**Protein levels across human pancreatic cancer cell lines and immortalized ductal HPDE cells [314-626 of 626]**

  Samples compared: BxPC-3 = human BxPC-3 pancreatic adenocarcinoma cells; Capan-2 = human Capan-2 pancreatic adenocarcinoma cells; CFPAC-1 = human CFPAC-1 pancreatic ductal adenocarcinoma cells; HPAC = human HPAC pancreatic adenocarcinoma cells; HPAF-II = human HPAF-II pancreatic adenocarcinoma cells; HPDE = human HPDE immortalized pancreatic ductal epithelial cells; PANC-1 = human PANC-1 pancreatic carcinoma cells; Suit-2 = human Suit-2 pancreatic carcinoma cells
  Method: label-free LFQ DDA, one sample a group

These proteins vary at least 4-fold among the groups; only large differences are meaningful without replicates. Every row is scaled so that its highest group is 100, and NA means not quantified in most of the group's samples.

Gene	Protein id	Protein name	BxPC-3	Capan-2	CFPAC-1	HPAC	HPAF-II	HPDE	PANC-1	Suit-2
SMC4	Q9NTJ3	Structural maintenance of chromosomes protein 4	76	100	NA	66	22	43	38	71
IGF2R	P11717	Cation-independent mannose-6-phosphate receptor	11	7	6	5	NA	49	100	18
BPNT1	O95861	3'(2'),5'-bisphosphate nucleotidase 1	13	61	66	32	100	10	16	NA
HPCAL1	P37235	Hippocalcin-like protein 1	NA	46	74	24	40	NA	100	47
DBN1	Q16643	Drebrin	36	19	77	59	53	79	100	73
GSTK1	Q9Y2Q3	Glutathione S-transferase kappa 1	36	100	62	92	58	31	19	28
CHD4	Q14839	Chromodomain-helicase-DNA-binding protein 4	100	56	16	35	52	62	11	37
MYO1C	O00159	Unconventional myosin-Ic	56	61	18	75	100	60	85	54
CLTB	P09497	Clathrin light chain B	NA	35	70	22	53	100	47	38
PML	P29590	Protein PML	26	42	100	21	26	18	NA	13
IARS2	Q9NSE4	Isoleucine--tRNA ligase, mitochondrial	71	100	68	53	46	47	73	6
PFAS	O15067	Phosphoribosylformylglycinamidine synthase	38	9	19	10	63	88	83	100
PACSIN2	Q9UNF0	Protein kinase C and casein kinase substrate in neurons protein 2	26	18	100	92	53	17	28	28
ERLIN2	O94905	Erlin-2	20	18	100	14	33	36	NA	25
AIFM1	O95831	Apoptosis-inducing factor 1, mitochondrial	50	68	63	15	74	56	100	79
APEH	P13798	Acylamino-acid-releasing enzyme	64	52	32	100	74	29	36	22
RDX	P35241	Radixin	18	97	78	22	37	42	89	100
ERAP1	Q9NZ08	Endoplasmic reticulum aminopeptidase 1	10	42	100	53	22	13	26	25
PRKCA	P17252	Protein kinase C alpha type	NA	NA	100	NA	NA	NA	31	22
USP14	P54578	Ubiquitin carboxyl-terminal hydrolase 14	53	31	11	24	25	90	69	100
TPP2	P29144	Tripeptidyl-peptidase 2	33	82	13	55	12	29	22	100
POF1B	Q8WVV4	Protein POF1B	NA	7	20	NA	100	NA	NA	NA
YBX3	P16989	Y-box-binding protein 3	82	72	24	95	28	80	17	100
MMP7	P09237	Matrilysin	NA	NA	58	NA	100	NA	NA	8
TBCB	Q99426	Tubulin-folding cofactor B	14	26	NA	32	23	24	100	22
SPAG9	O60271	C-Jun-amino-terminal kinase-interacting protein 4	38	29	37	62	22	49	100	54
EIF1AX/EIF1AY	P47813	Eukaryotic translation initiation factor 1A, X-chromosomal	46	48	41	22	58	100	NA	56
IDI1	Q13907	Isopentenyl-diphosphate Delta-isomerase 1	4	89	100	75	27	26	20	13
NMES1	Q9C002	Normal mucosa of esophagus-specific gene 1 protein	NA	24	100	54	NA	NA	30	NA
MLEC	Q14165	Malectin	11	6	100	14	34	8	11	32
FAM120A	Q9NZB2	Constitutive coactivator of PPAR-gamma-like protein 1	100	86	48	66	87	76	15	68
IFIT3	O14879	Interferon-induced protein with tetratricopeptide repeats 3	32	35	7	100	22	52	2	7
MED29	Q9NX70	Mediator of RNA polymerase II transcription subunit 29	7	NA	NA	NA	NA	5	100	NA
HSD17B12	Q53GQ0	Very-long-chain 3-oxoacyl-CoA reductase	53	22	33	34	100	22	10	24
IL18	Q14116	Interleukin-18	32	95	45	100	81	30	10	26
VDAC3	Q9Y277	Non-selective voltage-gated ion channel VDAC3	53	83	97	84	100	64	18	96
ACY1	Q03154	Aminoacylase-1	NA	22	NA	16	100	NA	NA	NA
CALD1	Q05682	Caldesmon	100	NA	4	24	NA	75	NA	15
BCAT1	P54687	Branched-chain-amino-acid aminotransferase, cytosolic	NA	17	100	NA	NA	NA	NA	NA
PFKL	P17858	ATP-dependent 6-phosphofructokinase, liver type	33	NA	65	29	100	42	9	46
APOL2	Q9BQE5	Apolipoprotein L2	NA	NA	85	18	100	20	NA	9
LAMP2	P13473	Lysosome-associated membrane glycoprotein 2	100	37	22	25	20	41	49	NA
LRBA	P50851	Lipopolysaccharide-responsive and beige-like anchor protein	14	100	54	48	40	17	NA	13
SPINT1	O43278	Kunitz-type protease inhibitor 1	100	30	76	91	44	10	NA	NA
SEC23A	Q15436	Protein transport protein Sec23A	27	34	100	11	68	35	37	61
SBDS	Q9Y3A5	Ribosome maturation protein SBDS	100	62	77	20	86	84	68	38
RAB27B	O00194	Ras-related protein Rab-27B	NA	NA	12	NA	100	NA	NA	NA
CCAR2	Q8N163	Cell cycle and apoptosis regulator protein 2	82	58	48	70	27	100	25	40
METAP2	P50579	Methionine aminopeptidase 2	NA	23	43	22	6	100	51	48
TNFAIP2	Q03169	Tumor necrosis factor alpha-induced protein 2	10	10	100	21	25	NA	41	NA
UBE2Z	Q9H832	Ubiquitin-conjugating enzyme E2 Z	21	23	40	31	16	20	100	30
MYBBP1A	Q9BQG0	Myb-binding protein 1A	35	12	2	21	29	100	40	60
SCFD1	Q8WVM8	Sec1 family domain-containing protein 1	30	56	72	17	100	37	26	29
PSMD5	Q16401	26S proteasome non-ATPase regulatory subunit 5	100	25	29	63	52	63	43	32
MYO6	Q9UM54	Unconventional myosin-VI	45	43	11	100	76	17	84	31
HMGA2	P52926	High mobility group protein HMGI-C	37	NA	36	12	28	100	NA	NA
XPO7	Q9UIA9	Exportin-7	90	55	79	63	15	84	NA	100
ADAM9	Q13443	Disintegrin and metalloproteinase domain-containing protein 9	14	16	100	41	80	7	NA	16
AFAP1L2	Q8N4X5	Actin filament-associated protein 1-like 2	7	100	NA	20	NA	7	95	12
ABCF2	Q9UG63	ATP-binding cassette sub-family F member 2	100	33	20	22	21	42	34	84
SEC22B	O75396	Vesicle-trafficking protein SEC22b	41	16	100	31	71	25	29	26
GLRX	P35754	Glutaredoxin-1	8	NA	100	NA	32	NA	NA	13
TSPAN8	P19075	Tetraspanin-8	NA	NA	12	NA	100	8	NA	15
RAD50	Q92878	DNA repair protein RAD50	68	97	6	17	37	38	86	100
P4HA1	P13674	Prolyl 4-hydroxylase subunit alpha-1	26	22	100	NA	29	32	93	9
CRYBG1	Q9Y4K1	Beta/gamma crystallin domain-containing protein 1	20	NA	6	NA	8	100	3	NA
NAA10	P41227	N-alpha-acetyltransferase 10	18	16	18	36	12	100	39	83
SEC61A1	P61619	Protein transport protein Sec61 subunit alpha isoform 1	65	46	100	46	61	34	12	66
PTPN1	P18031	Tyrosine-protein phosphatase non-receptor type 1	83	100	57	40	40	88	20	25
CCDC6	Q16204	Coiled-coil domain-containing protein 6	41	100	47	43	38	32	19	30
GALNT2	Q10471	Polypeptide N-acetylgalactosaminyltransferase 2	70	67	100	64	27	33	56	13
CDC42BPB	Q9Y5S2	Serine/threonine-protein kinase MRCK beta	NA	9	30	NA	100	3	NA	19
AGRN	O00468	Agrin	18	45	67	100	8	32	NA	NA
NSF	P46459	Vesicle-fusing ATPase	23	48	98	49	55	20	53	100
ACSF2	Q96CM8	Medium-chain acyl-CoA ligase ACSF2, mitochondrial	NA	28	100	21	26	NA	NA	NA
PFKM	P08237	ATP-dependent 6-phosphofructokinase, muscle type	37	24	10	33	100	86	16	58
IGF2BP2	Q9Y6M1	Insulin-like growth factor 2 mRNA-binding protein 2	23	20	61	31	92	100	78	33
GRN	P28799	Progranulin	11	38	100	33	62	92	NA	34
LDLR	P01130	Low-density lipoprotein receptor	NA	17	NA	NA	13	100	NA	NA
PGRMC1	O00264	Membrane-associated progesterone receptor component 1	100	28	63	24	97	14	NA	30
APP	P05067	Amyloid-beta precursor protein	8	64	100	32	21	31	NA	12
CLUH	K7EIG1	Clustered mitochondria homolog	19	5	NA	5	9	100	6	48
ITGB6	P18564	Integrin beta-6	NA	100	66	34	70	24	NA	NA
TM9SF3	Q9HD45	Transmembrane 9 superfamily member 3	41	69	100	58	34	17	41	54
APLP2	Q06481	Amyloid beta precursor like protein 2	39	100	60	37	33	18	NA	26
ATP1B1	P05026	Sodium/potassium-transporting ATPase subunit beta-1	51	37	100	61	87	25	23	21
ABHD14B	Q96IU4	Putative protein-lysine deacylase ABHD14B	23	48	56	20	100	14	36	20
CPD	O75976	Carboxypeptidase D	NA	NA	100	NA	NA	6	5	3
CAB39	Q9Y376	Calcium-binding protein 39	46	87	100	89	98	62	32	23
RPS6KA1	Q15418	Ribosomal protein S6 kinase alpha-1	100	60	16	48	17	93	26	17
PLAU	P00749	Urokinase-type plasminogen activator	17	27	100	52	22	NA	17	21
IPO4	Q8TEX9	Importin-4	20	77	31	37	35	100	30	40
HSPA4L	O95757	Heat shock 70 kDa protein 4L	97	12	NA	59	NA	100	46	60
CALB2	P22676	Calretinin	NA	82	11	NA	100	NA	NA	NA
SLC12A2	P55011	Solute carrier family 12 member 2	NA	2	100	92	22	3	NA	8
DKK1	O94907	Dickkopf-related protein 1	19	NA	NA	27	15	12	39	100
EEA1	Q15075	Early endosome antigen 1	9	NA	46	19	35	100	35	44
TUBB4A	P04350	Tubulin beta-4A chain	NA	NA	NA	NA	23	100	NA	NA
ITPA	Q9BY32	Inosine triphosphate pyrophosphatase	51	56	76	23	100	73	57	14
SSR1	P43307	Translocon-associated protein subunit alpha	57	NA	100	23	62	31	32	25
ABLIM1	O14639	Actin-binding LIM protein 1	16	12	11	NA	NA	NA	100	4
BAIAP2L1	Q9UHR4	BAR/IMD domain-containing adapter protein 2-like 1	27	23	28	47	100	16	57	17
PTGR1	Q14914	Prostaglandin reductase 1	19	10	13	100	NA	15	33	23
SWAP70	Q9UH65	Switch-associated protein 70	NA	39	NA	13	15	NA	100	18
POFUT1	Q9H488	GDP-fucose protein O-fucosyltransferase 1	63	45	47	24	54	69	100	37
PSPC1	Q8WXF1	Paraspeckle component 1	40	74	35	100	74	37	22	38
GNPNAT1	Q96EK6	Glucosamine 6-phosphate N-acetyltransferase	44	80	54	70	100	40	14	33
PON2	Q15165	Serum paraoxonase/arylesterase 2	32	28	68	38	84	14	26	100
UAP1	Q16222	UDP-N-acetylhexosamine pyrophosphorylase	16	22	NA	30	NA	41	100	19
FBLIM1	Q8WUP2	Filamin-binding LIM protein 1	14	16	NA	37	48	100	NA	NA
DNAJC9	Q8WXX5	DnaJ homolog subfamily C member 9	53	100	46	66	24	69	48	46
BRIX1	Q8TDN6	Ribosome biogenesis protein BRX1 homolog	82	40	NA	100	23	60	52	62
KLC1	Q07866	Kinesin light chain 1	62	87	91	66	62	15	57	100
CPT1A	P50416	Carnitine O-palmitoyltransferase 1, liver isoform	45	85	75	19	16	20	51	100
MLPH	Q9BV36	Melanophilin	NA	11	100	14	71	NA	NA	NA
ALDH3A2	P51648	Aldehyde dehydrogenase family 3 member A2	51	20	NA	84	100	36	NA	99
RAC2	P15153	Ras-related C3 botulinum toxin substrate 2	100	9	63	38	NA	20	NA	NA
ACAA1	P09110	3-ketoacyl-CoA thiolase, peroxisomal	51	24	19	86	100	20	NA	21
SMC2	O95347	Structural maintenance of chromosomes protein 2	76	91	NA	100	17	43	42	69
DENR	O43583	Density-regulated protein	56	20	71	26	100	93	69	54
ACOT9	Q9Y305	Acyl-coenzyme A thioesterase 9, mitochondrial	37	100	71	27	36	65	15	49
ROCK2	O75116	Rho-associated protein kinase 2	11	72	15	100	81	10	10	39
LPP	Q93052	Lipoma-preferred partner	24	52	100	53	86	15	56	36
NUP50	Q9UKX7	Nuclear pore complex protein Nup50	27	25	19	100	30	38	16	75
EVPL	Q92817	Envoplakin	34	47	100	100	100	14	10	NA
CUL4B	Q13620	Cullin-4B	60	100	53	NA	60	19	60	13
DDX23	Q9BUQ8	Probable ATP-dependent RNA helicase DDX23	37	61	26	34	48	21	36	100
LUZP1	Q86V48	Leucine zipper protein 1	79	NA	NA	24	3	100	9	9
PPP2R2A	P63151	Serine/threonine-protein phosphatase 2A 55 kDa regulatory subunit B alpha isoform	43	39	33	45	99	100	19	39
TIMM13	Q9Y5L4	Mitochondrial import inner membrane translocase subunit Tim13	34	70	26	25	78	64	100	79
ADSL	P30566	Adenylosuccinate lyase	55	33	59	100	19	51	70	48
DNM1L	O00429	Dynamin-1-like protein	61	77	18	57	26	70	100	94
RALB	P11234	Ras-related protein Ral-B	31	52	62	21	100	28	20	50
ACSL4	O60488	Long-chain-fatty-acid--CoA ligase 4	42	40	100	24	35	17	28	27
ARHGAP18	Q8N392	Rho GTPase-activating protein 18	15	11	16	15	28	NA	NA	100
SDF4	Q9BRK5	45 kDa calcium-binding protein	34	92	100	50	60	20	33	68
HIBADH	P31937	3-hydroxyisobutyrate dehydrogenase, mitochondrial	20	35	31	19	100	16	19	33
DDAH1	O94760	N(G),N(G)-dimethylarginine dimethylaminohydrolase 1	83	29	69	58	100	14	84	36
ACADM	P11310	Medium-chain specific acyl-CoA dehydrogenase, mitochondrial	100	32	10	72	25	32	71	52
FLOT1	O75955	Flotillin-1	21	NA	100	16	20	12	13	45
NCAPD2	Q15021	Condensin complex subunit 1	59	100	8	82	18	50	29	78
PGM2	Q96G03	Phosphopentomutase	100	48	48	65	47	44	17	43
OPA1	O60313	Dynamin-like GTPase OPA1, mitochondrial	100	24	57	42	58	49	69	84
PLCB3	Q01970	1-phosphatidylinositol 4,5-bisphosphate phosphodiesterase beta-3	100	37	NA	32	56	38	NA	17
NAPRT	Q6XQN6	Nicotinate phosphoribosyltransferase	27	38	64	34	100	22	NA	NA
GMDS	O60547	GDP-mannose 4,6 dehydratase	NA	12	100	20	42	NA	NA	NA
ADIRF	Q15847	Adipogenesis regulatory factor	65	NA	NA	73	100	15	NA	48
LRPAP1	P30533	Alpha-2-macroglobulin receptor-associated protein	15	100	59	NA	29	46	24	NA
GBP1	P32455	Guanylate-binding protein 1	NA	NA	100	25	49	22	NA	NA
NCBP1	Q09161	Nuclear cap-binding protein subunit 1	100	36	23	64	35	68	38	66
NT5C2	P49902	Cytosolic purine 5'-nucleotidase	NA	78	43	76	53	31	100	24
TNS4	Q8IZW8	Tensin-4	25	NA	NA	23	NA	100	NA	10
IDE	P14735	Insulin-degrading enzyme	68	95	100	75	22	21	87	94
DNAJC7	Q99615	DnaJ homolog subfamily C member 7	38	25	45	35	24	50	33	100
SMARCA5	O60264	SWI/SNF-related matrix-associated actin-dependent regulator of chromatin subfamily A member 5	100	63	34	53	63	50	12	77
ABCF1	Q8NE71	ATP-binding cassette sub-family F member 1	50	20	47	25	17	73	100	66
SHTN1	A0MZ66	Shootin-1	11	77	70	19	34	25	100	NA
PSMD10	O75832	26S proteasome non-ATPase regulatory subunit 10	73	45	85	20	90	50	100	58
IGFBP7	Q16270	Insulin-like growth factor-binding protein 7	NA	NA	29	NA	NA	23	NA	100
PIK3AP1	Q6ZUJ8	Phosphoinositide 3-kinase adapter protein 1	NA	NA	100	NA	NA	NA	NA	7
MEAK7	Q6P9B6	MTOR-associated protein MEAK7	40	100	20	11	44	35	7	NA
CDK4	P11802	Cyclin-dependent kinase 4	NA	11	NA	NA	NA	100	NA	NA
SNX3	O60493	Sorting nexin-3	36	27	16	34	36	67	100	61
PITRM1	Q5JRX3	Presequence protease, mitochondrial	9	39	69	100	23	7	48	87
ICAM1	P05362	Intercellular adhesion molecule 1	100	48	27	31	NA	13	92	NA
DTX3L	Q8TDB6	E3 ubiquitin-protein ligase DTX3L	NA	16	35	NA	100	NA	NA	NA
STK39	Q9UEW8	STE20/SPS1-related proline-alanine-rich protein kinase	NA	47	35	64	100	NA	NA	16
NOP2	P46087	28S rRNA (cytosine(4447)-C(5))-methyltransferase	17	42	NA	42	23	100	14	55
PAK4	O96013	Serine/threonine-protein kinase PAK 4	NA	NA	16	NA	NA	NA	100	NA
ESYT2	A0FGR8	Extended synaptotagmin-2	57	53	52	100	43	4	23	55
MARCKSL1	P49006	MARCKS-related protein	NA	20	100	42	80	8	66	79
LACTB2	Q53H82	Endoribonuclease LACTB2	19	57	70	32	100	37	39	29
GBE1	Q04446	1,4-alpha-glucan-branching enzyme	100	28	27	41	21	21	37	13
LAMB1	P07942	Laminin subunit beta-1	57	46	73	100	17	55	42	NA
SARS2	Q9NP81	Serine--tRNA ligase, mitochondrial	NA	18	32	31	18	8	100	NA
ATP6V1B2	P21281	V-type proton ATPase subunit B, brain isoform	50	31	28	51	24	100	18	25
CTSC	P53634	Dipeptidyl peptidase 1	22	69	47	34	76	100	NA	22
ARFIP1	P53367	Arfaptin-1	NA	70	100	81	85	42	17	43
BAG2	O95816	BAG family molecular chaperone regulator 2	NA	42	28	19	NA	37	100	54
RNF213	Q63HN8	E3 ubiquitin-protein ligase RNF213	NA	20	88	45	100	NA	75	NA
NAT10	Q9H0A0	RNA cytidine acetyltransferase	100	21	14	18	15	53	21	43
SH3BGRL	O75368	Adapter SH3BGRL	38	100	33	25	16	29	50	45
NFKB2	Q00653	Nuclear factor NF-kappa-B p100 subunit	18	53	NA	100	NA	11	23	NA
NMI	Q13287	N-myc-interactor	NA	34	43	NA	100	20	36	33
LSR	Q86X29	Lipolysis-stimulated lipoprotein receptor	20	21	20	100	45	9	NA	NA
KIF13B	Q9NQT8	Kinesin-like protein KIF13B	NA	NA	100	21	61	NA	NA	29
PLXNB2	O15031	Plexin-B2	92	42	100	89	60	19	NA	25
ECPAS	Q5VYK3	Proteasome adapter and scaffold protein ECM29	61	27	15	100	NA	23	27	27
IMPA1	P29218	Inositol monophosphatase 1	27	25	NA	20	50	13	100	31
CYP2S1	Q96SQ9	Cytochrome P450 2S1	5	3	11	32	100	3	NA	27
SGPL1	O95470	Sphingosine-1-phosphate lyase 1	NA	51	66	100	30	NA	16	18
CYCS	P99999	Cytochrome c	48	65	65	29	68	23	58	100
TYMS	P04818	Thymidylate synthase	NA	NA	NA	NA	NA	NA	13	100
PREP	P48147	Prolyl endopeptidase	100	9	NA	33	41	60	40	26
RRM2	P31350	Ribonucleoside-diphosphate reductase subunit M2	17	35	NA	59	35	51	100	63
HERC4	Q5GLZ8	Probable E3 ubiquitin-protein ligase HERC4	23	22	NA	100	9	6	100	12
DDAH2	O95865	Putative hydrolase DDAH2	20	NA	100	NA	42	NA	34	85
VCAN	P13611	Versican core protein	NA	NA	NA	22	NA	NA	NA	100
IFI16	Q16666	Gamma-interferon-inducible protein 16	74	NA	38	10	65	100	NA	NA
PAPSS1	O43252	Bifunctional 3'-phosphoadenosine 5'-phosphosulfate synthase 1	14	29	56	100	47	46	31	54
ADAM10	O14672	Disintegrin and metalloproteinase domain-containing protein 10	53	58	100	69	45	22	50	46
SH3GL1	Q99961	Endophilin-A2	52	49	36	NA	30	100	23	37
SAMD9	Q5K651	Sterile alpha motif domain-containing protein 9	34	18	11	38	100	6	NA	NA
BAIAP2	Q9UQB8	BAR/IMD domain-containing adapter protein 2	54	23	51	61	NA	95	100	24
SPCS2	Q15005	Signal peptidase complex subunit 2	64	78	100	40	74	NA	20	30
SAMHD1	Q9Y3Z3	Deoxynucleoside triphosphate triphosphohydrolase SAMHD1	16	NA	13	NA	18	NA	NA	100
ABCC1	P33527	Multidrug resistance-associated protein 1	8	NA	5	9	17	NA	100	11
PKN2	Q16513	Serine/threonine-protein kinase N2	32	16	28	100	63	17	41	NA
TOR1AIP1	Q5JTV8	Torsin-1A-interacting protein 1	61	41	100	18	64	24	30	56
RCN2	Q14257	Reticulocalbin-2	70	29	100	25	24	48	40	20
TMT1B	Q6UX53	Thiol S-methyltransferase TMT1B	NA	25	NA	NA	100	NA	NA	NA
PNPT1	Q8TCS8	Polyribonucleotide nucleotidyltransferase 1, mitochondrial	87	24	47	80	100	82	79	96
RDH11	Q8TC12	Retinol dehydrogenase 11	45	45	100	22	82	27	NA	20
NPLOC4	Q8TAT6	Nuclear protein localization protein 4 homolog	44	15	22	75	39	34	100	42
RRM1	P23921	Ribonucleoside-diphosphate reductase large subunit	17	50	NA	12	20	76	61	100
GEMIN5	Q8TEQ6	Gem-associated protein 5	34	19	NA	NA	19	60	18	100
HTRA1	Q92743	Serine protease HTRA1	NA	NA	NA	20	NA	NA	NA	100
MPRIP	Q6WCQ1	Myosin phosphatase Rho-interacting protein	100	20	32	36	55	NA	NA	50
LAMA5	O15230	Laminin subunit alpha-5	15	16	100	37	10	29	55	9
STXBP2	Q15833	Syntaxin-binding protein 2	44	31	31	55	100	9	NA	NA
RPAP3	Q9H6T3	RNA polymerase II-associated protein 3	12	30	NA	21	20	25	18	100
SUCLG2	Q96I99	Succinate--CoA ligase [GDP-forming] subunit beta, mitochondrial	62	55	100	75	51	17	80	52
ITPRID2	P28290	Protein ITPRID2	NA	33	71	60	23	NA	NA	100
PTBP3	O95758	Polypyrimidine tract-binding protein 3	46	58	26	100	51	NA	17	NA
ENO2	P09104	Gamma-enolase	NA	NA	100	22	20	NA	NA	12
IFI35	P80217	Interferon-induced 35 kDa protein	NA	44	65	NA	100	19	31	40
TP53BP1	Q12888	TP53-binding protein 1	18	21	83	50	27	NA	100	NA
ILK	Q13418	Scaffold protein ILK	36	100	25	51	40	46	64	54
MYO1D	O94832	Unconventional myosin-Id	42	100	NA	NA	26	9	NA	NA
AASDHPPT	Q9NRN7	L-aminoadipate-semialdehyde dehydrogenase-phosphopantetheinyl transferase	51	49	28	24	21	77	69	100
NOL6	Q9H6R4	Nucleolar protein 6	34	NA	NA	7	15	100	NA	23
MSH2	P43246	DNA mismatch repair protein Msh2	42	48	18	89	30	28	40	100
COLGALT1	Q8NBJ5	Procollagen galactosyltransferase 1	53	51	89	22	43	100	31	19
HEXA	P06865	Beta-hexosaminidase subunit alpha	39	73	100	NA	NA	40	38	20
TBCD	Q9BTW9	Tubulin-specific chaperone D	58	NA	25	41	21	37	100	33
TAPBP	O15533	Tapasin	12	23	100	13	32	NA	27	18
NT5DC1	Q5TFE4	5'-nucleotidase domain-containing protein 1	99	40	25	58	37	46	100	57
GSPT2	Q8IYD1	Eukaryotic peptide chain release factor GTP-binding subunit ERF3B	NA	NA	6	NA	100	NA	6	NA
MVD	P53602	Diphosphomevalonate decarboxylase	NA	100	47	29	24	47	NA	NA
ADISSP	Q9GZN8	Adipose-secreted signaling protein	31	NA	NA	NA	38	100	24	28
PPM1B	O75688	Protein phosphatase 1B	NA	NA	NA	19	18	NA	21	100
ANLN	Q9NQW6	Anillin	13	27	NA	45	33	30	29	100
GCLC	P48506	Glutamate--cysteine ligase catalytic subunit	34	69	100	42	76	90	23	100
POLD1	P28340	DNA polymerase delta catalytic subunit	75	33	9	51	18	13	NA	100
SVIL	O95425	Supervillin	NA	65	17	100	NA	NA	NA	NA
NSDHL	Q15738	Sterol-4-alpha-carboxylate 3-dehydrogenase, decarboxylating	78	58	75	56	100	80	55	24
CAMK2D	Q13557	Calcium/calmodulin-dependent protein kinase type II subunit delta	NA	16	53	100	76	60	40	89
DSC2	Q02487	Desmocollin-2	NA	42	22	NA	100	NA	NA	NA
TOP2A	P11388	DNA topoisomerase 2-alpha	39	39	NA	20	NA	NA	20	100
PSCA	O43653	Prostate stem cell antigen	NA	NA	NA	100	16	NA	NA	NA
PC	P11498	Pyruvate carboxylase, mitochondrial	100	NA	25	NA	19	NA	NA	NA
MCU	Q8NE86	Calcium uniporter protein, mitochondrial	18	45	100	55	64	40	NA	24
PARP4	Q9UKK3	Protein mono-ADP-ribosyltransferase PARP4	NA	100	79	23	98	NA	22	NA
TGFBI	Q15582	Transforming growth factor-beta-induced protein ig-h3	NA	49	66	NA	100	64	12	NA
HK2	P52789	Hexokinase-2	52	23	89	29	55	100	NA	20
MTHFD2	P13995	Bifunctional methylenetetrahydrofolate dehydrogenase/cyclohydrolase, mitochondrial	NA	21	NA	100	41	51	NA	50
NUP153	P49790	Nuclear pore complex protein Nup153	85	23	52	45	40	100	71	58
PLOD1	Q02809	Procollagen-lysine,2-oxoglutarate 5-dioxygenase 1	74	NA	55	25	NA	32	100	37
RIGI	O95786	Antiviral innate immune response receptor RIG-I	27	NA	NA	100	32	NA	NA	6
KPNA3	O00505	Importin subunit alpha-4	64	100	25	87	60	53	90	88
SPR	P35270	Sepiapterin reductase	51	100	39	77	71	24	80	68
HIBCH	Q6NVY1	3-hydroxyisobutyryl-CoA hydrolase, mitochondrial	54	NA	100	17	52	NA	NA	87
EHD2	Q9NZN4	EH domain-containing protein 2	54	30	23	22	26	21	100	NA
STT3B	Q8TCJ2	Dolichyl-diphosphooligosaccharide--protein glycosyltransferase subunit STT3B	NA	NA	100	66	87	21	44	56
SLC25A13	Q9UJS0	Electrogenic aspartate/glutamate antiporter SLC25A13, mitochondrial	45	100	16	67	56	NA	44	NA
PRSS23	O95084	Serine protease 23	26	NA	NA	18	NA	5	43	100
TRIP13	Q15645	Pachytene checkpoint protein 2 homolog	54	43	24	76	NA	100	40	52
LAMC1	P11047	Laminin subunit gamma-1	22	55	38	100	27	54	NA	33
GNL3	Q9BVP2	Guanine nucleotide-binding protein-like 3	100	13	NA	26	14	59	15	61
PYCARD	Q9ULZ3	Apoptosis-associated speck-like protein containing a CARD	NA	26	NA	25	NA	38	100	20
GSDME	O60443	Gasdermin-E	69	NA	21	NA	NA	100	NA	NA
SLFN5	Q08AF3	Schlafen family member 5	19	NA	100	37	43	NA	NA	NA
PPP3CA/PPP3CB	Q08209	Protein phosphatase 3 catalytic subunit alpha	30	53	30	100	29	69	52	18
GBP2	P32456	Guanylate-binding protein 2	NA	NA	100	40	23	NA	NA	NA
BCAT2	O15382	Branched-chain-amino-acid aminotransferase, mitochondrial	NA	23	68	53	35	100	29	NA
FNDC3B	Q53EP0	Fibronectin type III domain-containing protein 3B	23	NA	100	NA	41	NA	NA	NA
SEC11A	P67812	Signal peptidase complex catalytic subunit SEC11A	56	80	100	61	61	32	NA	25
PDCD11	Q14690	Protein RRP5 homolog	40	17	28	39	47	100	46	35
SP100	P23497	Nuclear autoantigen Sp-100	43	35	51	61	100	33	20	34
PLAA	Q9Y263	Phospholipase A-2-activating protein	100	38	24	59	39	49	NA	62
ELP1	O95163	Elongator complex protein 1	100	24	16	26	NA	41	NA	48
OGA	O60502	Protein O-GlcNAcase	15	19	16	14	20	73	100	35
MACROD1	Q9BQ69	ADP-ribose glycohydrolase MACROD1	49	100	44	17	71	NA	NA	46
TIMM44	O43615	Mitochondrial import inner membrane translocase subunit TIM44	60	35	22	40	65	100	91	46
TRMT6	Q9UJA5	tRNA (adenine(58)-N(1))-methyltransferase non-catalytic subunit TRM6	60	61	NA	37	100	69	29	23
MOV10	Q9HCE1	Helicase MOV-10	87	NA	NA	59	100	21	NA	72
SUPT6H	Q7KZ85	Transcription elongation factor SPT6	26	NA	NA	41	21	30	83	100
GYG1	P46976	Glycogenin-1	42	53	23	NA	19	NA	100	69
RRP1B	Q14684	Ribosomal RNA processing protein 1 homolog B	34	28	17	27	25	100	NA	50
SEC23B	Q15437	Protein transport protein Sec23B	61	78	40	61	25	100	54	NA
MTHFD1L	Q6UB35	Monofunctional C1-tetrahydrofolate synthase, mitochondrial	37	NA	NA	68	23	71	89	100
ATP2B4	P23634	Plasma membrane calcium-transporting ATPase 4	NA	10	NA	100	37	NA	NA	NA
PROCR	Q9UNN8	Endothelial protein C receptor	NA	24	NA	NA	100	NA	NA	56
BOP1	Q14137	Ribosome biogenesis protein BOP1	100	50	24	64	72	88	21	66
MMS19	Q96T76	MMS19 nucleotide excision repair protein homolog	36	46	48	47	19	100	56	48
ARHGEF1	Q92888	Rho guanine nucleotide exchange factor 1	43	49	NA	100	52	39	28	19
ERLEC1	Q96DZ1	Endoplasmic reticulum lectin 1	NA	NA	100	NA	29	NA	NA	18
MSH6	P52701	DNA mismatch repair protein Msh6	25	50	NA	99	26	45	41	100
OAS3	Q9Y6K5	2'-5'-oligoadenylate synthase 3	NA	21	NA	41	100	42	NA	31
DIP2B	Q9P265	Disco-interacting protein 2 homolog B	NA	NA	20	21	100	32	NA	NA
CFB	P00751	Complement factor B	NA	NA	100	NA	23	NA	NA	NA
DARS2	Q6PI48	Aspartate--tRNA ligase, mitochondrial	NA	100	96	35	99	49	29	21
MAP7D1	Q3KQU3	MAP7 domain-containing protein 1	23	21	NA	NA	NA	100	NA	NA
CRTAP	O75718	Cartilage-associated protein	82	NA	NA	NA	NA	70	100	23
DUSP3	P51452	Dual specificity protein phosphatase 3	32	33	100	66	35	42	24	40
ABHD10	Q9NUJ1	Palmitoyl-protein thioesterase ABHD10, mitochondrial	NA	84	76	17	49	NA	NA	100
TBCE	Q15813	Tubulin-specific chaperone E	NA	NA	46	13	36	20	100	NA
THEM6	Q8WUY1	Protein THEM6	NA	50	55	39	100	NA	NA	22
ACOX1	Q15067	Peroxisomal acyl-coenzyme A oxidase 1	26	41	19	100	54	21	42	13
HMGN3	Q15651	High mobility group nucleosome-binding domain-containing protein 3	100	67	55	78	20	81	98	54
ALDH1B1	P30837	Aldehyde dehydrogenase X, mitochondrial	81	19	NA	64	NA	100	51	NA
OSBPL3	Q9H4L5	Oxysterol-binding protein-related protein 3	78	100	57	62	53	32	NA	24
FKBP11	Q9NYL4	Peptidyl-prolyl cis-trans isomerase FKBP11	NA	24	NA	NA	NA	NA	NA	100